## Intracellular metabolites of human BT-474 breast cancer cells across a Fasnall dose series (negative-mode HILIC)

BT-474 is a HER2-positive human breast carcinoma cell line. The cells were exposed for 24 h to Fasnall at concentrations from 0.1 to 40 µM, or to the DMSO vehicle, and their intracellular metabolites were extracted in cold methanol. Fasnall was introduced as an inhibitor of fatty acid synthase (FASN), but this study argues that it acts mainly by blocking mitochondrial respiratory Complex I, which causes NADH to build up and drains the tricarboxylic acid (TCA) cycle.

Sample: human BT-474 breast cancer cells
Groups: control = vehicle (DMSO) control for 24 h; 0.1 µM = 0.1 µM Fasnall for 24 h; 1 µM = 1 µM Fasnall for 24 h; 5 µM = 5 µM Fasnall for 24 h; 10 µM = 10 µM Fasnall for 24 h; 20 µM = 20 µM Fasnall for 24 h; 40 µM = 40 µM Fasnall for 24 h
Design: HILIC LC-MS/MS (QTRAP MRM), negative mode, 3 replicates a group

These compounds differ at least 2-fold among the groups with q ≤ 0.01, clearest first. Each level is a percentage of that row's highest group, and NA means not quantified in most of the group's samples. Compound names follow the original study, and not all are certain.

name	control	0.1 µM	1 µM	5 µM	10 µM	20 µM	40 µM
Succinic acid	100	69	54	5	4	4	5
2-Oxoglutaric acid	100	88	76	12	7	6	5
Oxaloacetic acid	100	96	48	11	3	1	2
Succinyl-CoA	82	100	75	15	12	6	3
Cystine	3	3	6	24	41	36	100
Lactic acid	16	20	38	89	100	98	92
Fumaric acid	91	100	93	29	28	30	20
Malonyl-CoA	100	93	84	32	31	27	14
Malic acid	93	100	95	34	35	36	25
Phenylalanine	30	28	25	48	57	79	100
Citrulline	26	27	24	40	55	76	100
Propionyl-CoA	100	95	82	52	31	33	20
Palmitoyl-CoA	88	100	95	56	39	27	21
Arginine	31	29	31	51	68	81	100
Butyryl-CoA	96	90	81	100	78	55	32
Octanoyl-CoA	24	44	31	100	64	66	86
Stearic acid	33	37	50	56	61	76	100
Asparagine	100	88	60	40	52	74	96
Palmitoleoyl-CoA	74	100	90	57	47	44	31
Propionic acid	42	27	70	91	98	100	91
NADH	22	26	64	89	89	100	52
Myristoyl-CoA	81	100	93	77	63	57	34
Formic acid	70	60	55	71	39	20	100
Palmitoleic acid	45	51	49	60	67	81	100
GSSG	91	100	90	66	68	44	27
Oleoyl-CoA	64	80	100	63	50	44	27
Palmitic acid	27	30	37	45	41	63	100
Myristic acid	44	44	53	61	59	77	100
Cysteine	44	74	100	55	45	45	30

From 5 µM upward, succinate, 2-oxoglutarate, oxaloacetate, fumarate and malate fall steeply, while lactate and NADH rise. This is the pattern expected when Complex I can no longer reoxidize NADH. Malonyl-CoA declines with dose instead of accumulating as it would under true FASN inhibition, and several amino acids such as phenylalanine and arginine climb at the highest doses.